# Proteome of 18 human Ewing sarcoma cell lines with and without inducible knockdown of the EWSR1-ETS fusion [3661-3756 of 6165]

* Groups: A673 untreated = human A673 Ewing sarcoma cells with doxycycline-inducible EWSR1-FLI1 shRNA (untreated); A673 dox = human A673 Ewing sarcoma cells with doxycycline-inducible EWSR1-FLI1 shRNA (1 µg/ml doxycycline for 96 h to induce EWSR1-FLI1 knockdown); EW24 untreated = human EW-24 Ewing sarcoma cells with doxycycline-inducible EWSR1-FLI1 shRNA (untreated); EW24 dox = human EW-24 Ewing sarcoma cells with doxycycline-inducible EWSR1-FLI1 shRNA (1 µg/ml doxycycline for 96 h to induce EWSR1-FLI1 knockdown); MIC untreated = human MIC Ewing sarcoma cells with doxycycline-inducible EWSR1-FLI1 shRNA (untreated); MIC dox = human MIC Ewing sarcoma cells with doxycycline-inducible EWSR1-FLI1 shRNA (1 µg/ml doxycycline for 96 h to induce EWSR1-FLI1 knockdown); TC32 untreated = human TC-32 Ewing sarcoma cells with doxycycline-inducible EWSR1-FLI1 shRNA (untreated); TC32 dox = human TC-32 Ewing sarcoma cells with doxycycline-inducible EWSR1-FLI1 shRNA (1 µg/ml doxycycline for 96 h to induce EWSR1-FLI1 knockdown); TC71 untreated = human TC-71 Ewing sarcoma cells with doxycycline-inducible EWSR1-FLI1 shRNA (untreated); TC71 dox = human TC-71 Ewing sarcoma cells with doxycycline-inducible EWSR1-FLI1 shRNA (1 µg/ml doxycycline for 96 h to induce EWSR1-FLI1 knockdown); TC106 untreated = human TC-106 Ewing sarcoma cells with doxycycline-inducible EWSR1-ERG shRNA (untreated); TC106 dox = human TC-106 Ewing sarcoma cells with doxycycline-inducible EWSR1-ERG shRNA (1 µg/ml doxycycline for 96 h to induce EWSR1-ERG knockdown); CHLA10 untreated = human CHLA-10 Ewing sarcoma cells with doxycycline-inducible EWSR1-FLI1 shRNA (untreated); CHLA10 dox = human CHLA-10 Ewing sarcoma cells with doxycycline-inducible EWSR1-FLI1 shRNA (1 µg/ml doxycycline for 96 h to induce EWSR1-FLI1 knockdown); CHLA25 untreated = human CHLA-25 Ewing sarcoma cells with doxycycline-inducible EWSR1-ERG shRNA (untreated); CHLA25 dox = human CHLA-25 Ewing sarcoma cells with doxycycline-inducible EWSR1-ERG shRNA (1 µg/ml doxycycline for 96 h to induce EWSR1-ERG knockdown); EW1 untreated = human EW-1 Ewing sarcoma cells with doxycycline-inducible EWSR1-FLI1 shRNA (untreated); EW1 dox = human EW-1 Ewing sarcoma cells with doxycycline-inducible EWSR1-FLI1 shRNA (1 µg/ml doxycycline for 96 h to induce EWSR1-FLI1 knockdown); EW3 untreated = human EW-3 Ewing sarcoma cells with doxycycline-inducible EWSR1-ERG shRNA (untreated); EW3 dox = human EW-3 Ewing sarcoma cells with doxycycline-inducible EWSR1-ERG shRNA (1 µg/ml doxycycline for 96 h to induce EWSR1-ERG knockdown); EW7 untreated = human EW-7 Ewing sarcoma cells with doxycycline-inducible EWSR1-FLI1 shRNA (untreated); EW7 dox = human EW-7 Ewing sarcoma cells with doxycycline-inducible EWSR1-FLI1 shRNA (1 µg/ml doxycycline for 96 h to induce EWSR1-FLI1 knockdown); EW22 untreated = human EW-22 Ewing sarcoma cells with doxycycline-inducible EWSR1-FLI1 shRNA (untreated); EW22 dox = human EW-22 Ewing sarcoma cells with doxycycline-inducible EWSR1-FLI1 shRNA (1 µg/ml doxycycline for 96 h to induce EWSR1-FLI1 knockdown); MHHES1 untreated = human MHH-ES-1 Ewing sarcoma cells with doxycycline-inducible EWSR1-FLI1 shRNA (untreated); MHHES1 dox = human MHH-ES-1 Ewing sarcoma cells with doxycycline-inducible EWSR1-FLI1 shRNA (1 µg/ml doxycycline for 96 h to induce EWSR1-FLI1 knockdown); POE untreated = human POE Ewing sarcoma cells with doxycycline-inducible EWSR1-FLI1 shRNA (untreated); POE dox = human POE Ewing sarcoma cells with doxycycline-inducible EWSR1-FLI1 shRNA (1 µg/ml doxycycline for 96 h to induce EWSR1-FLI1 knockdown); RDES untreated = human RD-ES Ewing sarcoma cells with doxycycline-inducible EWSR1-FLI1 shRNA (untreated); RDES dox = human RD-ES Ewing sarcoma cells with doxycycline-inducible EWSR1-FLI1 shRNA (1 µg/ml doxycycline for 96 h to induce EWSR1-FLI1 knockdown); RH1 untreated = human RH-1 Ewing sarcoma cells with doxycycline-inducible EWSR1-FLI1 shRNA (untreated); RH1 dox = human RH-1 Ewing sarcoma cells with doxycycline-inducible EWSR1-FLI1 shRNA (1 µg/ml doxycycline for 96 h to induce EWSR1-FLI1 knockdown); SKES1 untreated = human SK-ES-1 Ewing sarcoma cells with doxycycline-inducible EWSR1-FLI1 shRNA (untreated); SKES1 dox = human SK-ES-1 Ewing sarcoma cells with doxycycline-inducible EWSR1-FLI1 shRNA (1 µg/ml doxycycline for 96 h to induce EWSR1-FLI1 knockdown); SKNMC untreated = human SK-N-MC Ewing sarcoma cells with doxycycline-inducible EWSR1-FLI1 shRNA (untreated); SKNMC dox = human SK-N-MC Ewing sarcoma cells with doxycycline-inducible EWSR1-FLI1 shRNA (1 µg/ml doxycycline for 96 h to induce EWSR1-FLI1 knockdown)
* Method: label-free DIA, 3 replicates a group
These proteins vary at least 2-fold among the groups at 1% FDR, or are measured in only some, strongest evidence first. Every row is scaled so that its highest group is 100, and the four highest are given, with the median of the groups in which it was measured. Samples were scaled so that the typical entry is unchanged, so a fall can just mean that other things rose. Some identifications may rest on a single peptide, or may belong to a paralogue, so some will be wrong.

Beta-centractin (ACTR1B) [P42025]: EW7 dox (100), CHLA25 dox (95), EW3 dox (91), EW7 untreated (85), median of 36 (64); Ragulator complex protein LAMTOR2 (LAMTOR2) [Q9Y2Q5]: EW7 dox (100), EW3 dox (98), CHLA10 untreated (82), SKES1 dox (75), median of 32 (46); Ras GTPase-activating protein-binding protein 1 (G3BP1) [Q13283]: TC32 untreated (100), SKNMC untreated (98), A673 untreated (91), TC32 dox (88), median of 36 (61); Pyridoxal-dependent decarboxylase domain-containing protein 1 (PDXDC1) [Q6P996]: SKNMC untreated (100), SKNMC dox (94), POE untreated (91), A673 dox (88), median of 36 (41); Poly(ADP-ribose) glycohydrolase (PARG) [Q86W56]: CHLA25 dox (100), EW1 dox (74), POE dox (72), CHLA25 untreated (70), median of 32 (49); Arf-GAP with SH3 domain, ANK repeat and PH domain-containing protein 1 (ASAP1) [Q9ULH1]: MIC untreated (100), MIC dox (92), POE dox (80), POE untreated (78), median of 22 (45); Ethylmalonyl-CoA decarboxylase (ECHDC1) [Q9NTX5]: RDES dox (100), SKNMC untreated (98), RDES untreated (95), SKNMC dox (94), median of 34 (60); Ran GTPase-activating protein 1 (RANGAP1) [P46060]: POE untreated (100), MHHES1 untreated (99), CHLA25 untreated (98), RDES untreated (97), median of 36 (67); Histone H1.2 (H1-2) [P16403]: TC71 untreated (100), MIC untreated (66), TC106 dox (58), RH1 untreated (56), median of 36 (20); Ubiquitin-like protein 5 (UBL5) [Q9BZL1]: TC106 untreated (100), TC106 dox (94), SKES1 untreated (87), SKNMC untreated (85), median of 36 (52); HLA class I histocompatibility antigen, C alpha chain (HLA-C) [P10321]: POE untreated (100), MHHES1 dox (50), POE dox (34), RH1 untreated (30), median of 8 (29); Histone-lysine N-methyltransferase 2C (KMT2C) [Q8NEZ4]: RDES dox (100), RDES untreated (90), MHHES1 dox (70), POE dox (66), median of 36 (42); A-kinase anchor protein 17A (AKAP17A) [Q02040]: EW22 untreated (100), EW22 dox (98), EW1 dox (82), CHLA25 untreated (80), median of 34 (56); TraB domain-containing protein (TRABD) [Q9H4I3]: CHLA25 dox (100), MHHES1 untreated (92), SKES1 untreated (88), RH1 untreated (87), median of 34 (70); Myosin regulatory light chain 12A (MYL12A) [P19105]: RDES untreated (100), RDES dox (98), TC32 dox (69), TC32 untreated (62), median of 18 (25); Alpha-mannosidase 2C1 (MAN2C1) [Q9NTJ4]: CHLA25 dox (100), A673 dox (97), CHLA25 untreated (89), TC106 dox (82), median of 36 (57); Macrophage migration inhibitory factor (MIF) [P14174]: TC106 dox (100), TC106 untreated (80), EW7 dox (77), TC71 dox (74), median of 36 (46); Capping protein-inhibiting regulator of actin dynamics (CRACD) [Q6ZU35]: TC71 untreated (100), TC71 dox (82), POE dox (78), POE untreated (75), median of 14 (61); Importin subunit beta-1 (KPNB1) [Q14974]: TC106 dox (100), TC106 untreated (86), EW24 untreated (83), EW24 dox (81), median of 36 (59); Ribosome biogenesis protein BMS1 homolog (BMS1) [Q14692]: TC71 untreated (100), MIC untreated (95), EW1 untreated (92), EW1 dox (89), median of 36 (61); Importin-9 (IPO9) [Q96P70]: EW24 untreated (100), EW24 dox (99), TC32 untreated (87), TC32 dox (87), median of 36 (54); Heterogeneous nuclear ribonucleoprotein D-like (HNRNPDL) [O14979]: EW7 dox (100), CHLA10 dox (92), EW7 untreated (91), EW3 untreated (85), median of 36 (54); Small glutamine-rich tetratricopeptide repeat-containing protein alpha (SGTA) [O43765]: RDES dox (100), POE untreated (82), RH1 untreated (77), CHLA10 dox (75), median of 36 (49).
Signal peptidase complex subunit 1 (SPCS1) [Q9Y6A9]: TC71 untreated (100), TC106 untreated (95), TC71 dox (94), RDES dox (86), median of 36 (60); Protein transport protein Sec24C (SEC24C) [P53992]: A673 dox (100), CHLA25 dox (100), EW7 dox (96), POE dox (93), median of 36 (61); Nucleolysin TIAR (TIAL1) [Q01085]: RH1 dox (100), RH1 untreated (85), EW7 untreated (79), EW7 dox (74), median of 36 (47); Zinc finger MYND domain-containing protein 11 (ZMYND11) [Q15326]: TC32 dox (100), CHLA25 untreated (97), TC106 dox (80), TC32 untreated (62), median of 32 (25); Sorting nexin-2 (SNX2) [O60749]: SKNMC untreated (100), MHHES1 dox (100), SKNMC dox (98), MIC dox (95), median of 36 (67); Nck-associated protein 1 (NCKAP1) [Q9Y2A7]: EW1 dox (100), CHLA25 dox (87), EW1 untreated (80), POE dox (76), median of 36 (44); Unconventional myosin-Ia (MYO1A) [Q9UBC5]: RH1 untreated (100), RH1 dox (90), TC32 untreated (84), TC32 dox (73), median of 30 (50); Calreticulin (CALR) [P27797]: A673 dox (100), EW22 dox (73), RDES dox (72), A673 untreated (70), median of 36 (51); Midasin (MDN1) [Q9NU22]: TC71 untreated (100), TC71 dox (81), EW1 untreated (70), MIC untreated (63), median of 36 (45); Prohibitin 1 (PHB1) [P35232]: SKES1 dox (100), EW7 dox (95), TC106 dox (89), SKES1 untreated (87), median of 36 (50); C-1-tetrahydrofolate synthase, cytoplasmic (MTHFD1) [P11586]: A673 untreated (100), TC32 untreated (87), MHHES1 untreated (82), TC32 dox (80), median of 36 (55); Peptidyl-prolyl cis-trans isomerase FKBP2 (FKBP2) [P26885]: CHLA25 untreated (100), A673 dox (90), CHLA25 dox (89), EW22 dox (88), median of 36 (60); Phosphoribosyl pyrophosphate synthase-associated protein 2 (PRPSAP2) [O60256]: SKNMC untreated (100), CHLA25 dox (90), SKNMC dox (84), CHLA25 untreated (81), median of 36 (49); tRNA (adenine(58)-N(1))-methyltransferase non-catalytic subunit TRM6 (TRMT6) [Q9UJA5]: MIC untreated (100), MIC dox (97), RDES untreated (92), EW24 untreated (82), median of 36 (56); CAAX prenyl protease 1 homolog (ZMPSTE24) [O75844]: A673 untreated (100), A673 dox (94), POE untreated (92), CHLA25 dox (90), median of 36 (63); Ras-related protein Rab-34 (RAB34) [Q9BZG1]: A673 dox (100), EW3 dox (99), TC32 dox (95), MIC dox (87), median of 34 (66); Adenosine 5'-monophosphoramidase HINT2 (HINT2) [Q9BX68]: TC106 dox (100), SKES1 dox (86), TC106 untreated (77), CHLA10 dox (73), median of 18 (23); 1-phosphatidylinositol 4,5-bisphosphate phosphodiesterase gamma-1 (PLCG1) [P19174]: RH1 dox (100), MIC dox (93), MIC untreated (90), RH1 untreated (88), median of 36 (61); Probable N-acetyltransferase 14 (NAT14) [Q8WUY8]: TC71 dox (100), SKES1 dox (95), A673 dox (86), EW7 dox (82), median of 22 (61); Microsomal glutathione S-transferase 2 (MGST2) [Q99735]: SKNMC dox (100), SKNMC untreated (63), EW7 dox (33), EW7 untreated (31), median of 10 (24); Small ribosomal subunit protein bS6m (MRPS6) [P82932]: EW1 dox (100), TC71 dox (94), EW7 dox (86), SKES1 dox (85), median of 36 (62); Putative nucleoside diphosphate kinase (NME2P1) [O60361]: TC106 dox (100), TC106 untreated (98), RDES dox (64), EW24 dox (54), median of 18 (36); ATP-dependent clpX-like chaperone, mitochondrial (CLPX) [O76031]: SKES1 dox (100), EW24 untreated (98), SKNMC untreated (93), EW1 dox (91), median of 36 (65).
RNA-binding protein Raly (RALY) [Q9UKM9]: TC106 dox (100), CHLA25 untreated (99), MIC untreated (98), MIC dox (97), median of 36 (63); Serine/threonine-protein kinase VRK2 (VRK2) [Q86Y07]: TC106 dox (100), EW22 dox (88), EW7 dox (71), EW24 dox (69), median of 32 (33); Ubiquitin carboxyl-terminal hydrolase 8 (USP8) [P40818]: EW7 dox (100), SKNMC untreated (78), EW7 untreated (76), SKES1 dox (76), median of 36 (50); Transcription elongation factor A protein-like 3 (TCEAL3) [Q969E4]: CHLA10 dox (100), CHLA10 untreated (65), EW3 dox (50), SKNMC dox (44), median of 12 (21); Aladin (AAAS) [Q9NRG9]: TC106 untreated (100), TC106 dox (94), MIC untreated (72), MIC dox (69), median of 36 (46); Poly(U)-binding-splicing factor PUF60 (PUF60) [Q9UHX1]: SKNMC untreated (100), MIC dox (98), SKES1 untreated (96), EW7 untreated (95), median of 36 (81); Nucleosome assembly protein 1-like 1 (NAP1L1) [P55209]: EW24 untreated (100), EW24 dox (99), POE untreated (85), CHLA25 untreated (85), median of 36 (61); Sodium/potassium-transporting ATPase subunit alpha-1 (ATP1A1) [P05023]: CHLA25 dox (100), EW7 dox (88), CHLA25 untreated (79), RDES untreated (76), median of 36 (48); Zinc finger protein 318 (ZNF318) [Q5VUA4]: RH1 dox (100), RH1 untreated (99), A673 dox (67), EW7 untreated (58), median of 12 (21); Ras-related C3 botulinum toxin substrate 1 (RAC1) [P63000]: MIC untreated (100), TC32 untreated (95), MIC dox (86), RDES untreated (83), median of 36 (55); Lysosomal alpha-glucosidase (GAA) [P10253]: TC71 dox (100), MIC untreated (88), EW3 dox (87), MIC dox (84), median of 36 (48); Diphosphoinositol polyphosphate phosphohydrolase 1 (NUDT3) [O95989]: CHLA10 untreated (100), CHLA10 dox (82), POE untreated (80), POE dox (77), median of 36 (46); Large ribosomal subunit protein uL24m (MRPL24) [Q96A35]: POE untreated (100), POE dox (94), RH1 dox (78), EW1 dox (73), median of 36 (51); C-Jun-amino-terminal kinase-interacting protein 4 (SPAG9) [O60271]: RDES dox (100), A673 untreated (95), TC106 untreated (95), A673 dox (93), median of 36 (55); Ubiquitin-related modifier 1 (URM1) [Q9BTM9]: TC106 dox (100), TC106 untreated (67), TC71 dox (61), EW7 dox (60), median of 36 (37); Phospholipid scramblase 1 (PLSCR1) [O15162]: A673 dox (100), MIC untreated (89), A673 untreated (85), MIC dox (76), median of 16 (48); CTP synthase 1 (CTPS1) [P17812]: EW22 untreated (100), EW24 untreated (87), SKES1 untreated (80), SKNMC untreated (80), median of 36 (54); Synaptophysin-like protein 1 (SYPL1) [Q16563]: CHLA25 untreated (100), CHLA10 dox (88), CHLA25 dox (88), TC106 dox (83), median of 36 (40); Probable ATP-dependent RNA helicase DDX5 (DDX5) [P17844]: TC106 untreated (100), TC71 untreated (90), EW1 untreated (82), EW7 untreated (80), median of 36 (59); Beta-secretase 2 (BACE2) [Q9Y5Z0]: EW24 dox (100), CHLA25 dox (97), TC71 untreated (86), EW22 dox (83), median of 36 (55); Sorbin and SH3 domain-containing protein 2 (SORBS2) [O94875]: TC106 dox (100), CHLA25 untreated (58), TC106 untreated (50), CHLA25 dox (33), median of 12 (22); Chromodomain-helicase-DNA-binding protein 5 (CHD5) [Q8TDI0]: CHLA10 dox (100), CHLA10 untreated (91), EW3 untreated (91), EW3 dox (90), median of 28 (61); Exportin-7 (XPO7) [Q9UIA9]: MIC untreated (100), MIC dox (97), EW3 dox (94), CHLA10 dox (86), median of 36 (54).
Ubiquitin carboxyl-terminal hydrolase 34 (USP34) [Q70CQ2]: EW22 dox (100), EW22 untreated (97), EW3 untreated (69), EW3 dox (64), median of 32 (46); Large ribosomal subunit protein eL30 (RPL30) [P62888]: TC32 untreated (100), TC71 untreated (94), RH1 untreated (94), RH1 dox (88), median of 36 (65); DNA mismatch repair protein Msh2 (MSH2) [P43246]: MIC dox (100), MIC untreated (99), CHLA10 dox (73), CHLA10 untreated (72), median of 36 (55); Insulin receptor substrate 1 (IRS1) [P35568]: MIC untreated (100), EW24 dox (95), EW24 untreated (90), MIC dox (86), median of 16 (52); U4/U6.U5 small nuclear ribonucleoprotein 27 kDa protein (SNRNP27) [Q8WVK2]: MIC untreated (100), MIC dox (100), RH1 untreated (97), EW7 dox (95), median of 36 (65); Mitochondrial tRNA methylthiotransferase CDK5RAP1 (CDK5RAP1) [Q96SZ6]: RH1 dox (100), RH1 untreated (90), A673 dox (52), A673 untreated (36), median of 6 (36); Ubiquitin carboxyl-terminal hydrolase 14 (USP14) [P54578]: EW24 untreated (100), EW24 dox (99), MIC untreated (67), MIC dox (66), median of 36 (48); Cystine/glutamate transporter (SLC7A11) [Q9UPY5]: RDES dox (100), RDES untreated (89), MHHES1 untreated (88), RH1 untreated (85), median of 32 (64); Integrator complex subunit 1 (INTS1) [Q8N201]: RH1 dox (100), RH1 untreated (98), MIC untreated (84), MIC dox (77), median of 36 (48); E3 ubiquitin-protein ligase TRIM56 (TRIM56) [Q9BRZ2]: CHLA10 untreated (100), SKNMC dox (79), EW7 untreated (72), SKNMC untreated (67), median of 20 (41); Thymocyte nuclear protein 1 (THYN1) [Q9P016]: EW3 dox (100), EW3 untreated (77), TC71 dox (73), CHLA25 dox (70), median of 36 (39); Large proline-rich protein BAG6 (BAG6) [P46379]: RDES dox (100), RH1 untreated (90), CHLA10 dox (86), RDES untreated (84), median of 36 (67); Trinucleotide repeat-containing gene 6B protein (TNRC6B) [Q9UPQ9]: MIC dox (100), TC71 untreated (99), MIC untreated (83), RH1 untreated (76), median of 36 (39); BOS complex subunit NOMO1 (NOMO1) [Q15155]: EW22 dox (100), A673 dox (96), A673 untreated (86), EW22 untreated (78), median of 36 (50); Trafficking protein particle complex subunit 8 (TRAPPC8) [Q9Y2L5]: EW24 dox (100), CHLA25 dox (99), EW24 untreated (92), TC32 untreated (88), median of 36 (59); Cyclic AMP-responsive element-binding protein 1 (CREB1) [P16220]: CHLA10 dox (100), MIC dox (91), MIC untreated (86), EW3 dox (81), median of 34 (53); Glycylpeptide N-tetradecanoyltransferase 1 (NMT1) [P30419]: EW7 untreated (100), EW7 dox (95), POE untreated (92), SKES1 untreated (88), median of 36 (61); Phosphoglycerate mutase 1 (PGAM1) [P18669]: CHLA25 untreated (100), EW7 untreated (96), RDES dox (95), CHLA25 dox (94), median of 36 (61); Armadillo repeat-containing protein 1 (ARMC1) [Q9NVT9]: SKNMC dox (100), POE dox (95), MIC dox (90), SKNMC untreated (77), median of 30 (22); Serine/threonine-protein phosphatase 2A 55 kDa regulatory subunit B alpha isoform (PPP2R2A) [P63151]: EW3 untreated (100), CHLA25 untreated (91), EW24 dox (88), MIC untreated (88), median of 36 (65); Nucleolin (NCL) [P19338]: TC71 untreated (100), MHHES1 dox (81), MHHES1 untreated (74), EW1 dox (74), median of 36 (50); Copper chaperone for superoxide dismutase (CCS) [O14618]: A673 dox (100), CHLA25 untreated (82), CHLA25 dox (78), EW22 dox (64), median of 28 (24); ETS domain-containing transcription factor ERF (ERF) [P50548]: MHHES1 untreated (100), CHLA25 dox (99), CHLA25 untreated (90), EW3 untreated (87), median of 36 (62).
RNA-binding protein EWS (EWSR1) [Q01844]: CHLA10 dox (100), CHLA25 untreated (84), CHLA10 untreated (81), EW22 dox (80), median of 36 (53); Queuine tRNA-ribosyltransferase catalytic subunit 1 (QTRT1) [Q9BXR0]: TC106 dox (100), TC106 untreated (95), SKES1 dox (91), EW24 dox (89), median of 36 (66); NAD-dependent protein deacetylase sirtuin-2 (SIRT2) [Q8IXJ6]: CHLA10 dox (100), CHLA10 untreated (90), RH1 dox (37), RH1 untreated (28), median of 8 (20); RNA-binding protein 7 (RBM7) [Q9Y580]: SKNMC untreated (100), TC71 untreated (100), TC71 dox (98), SKNMC dox (73), median of 10 (46).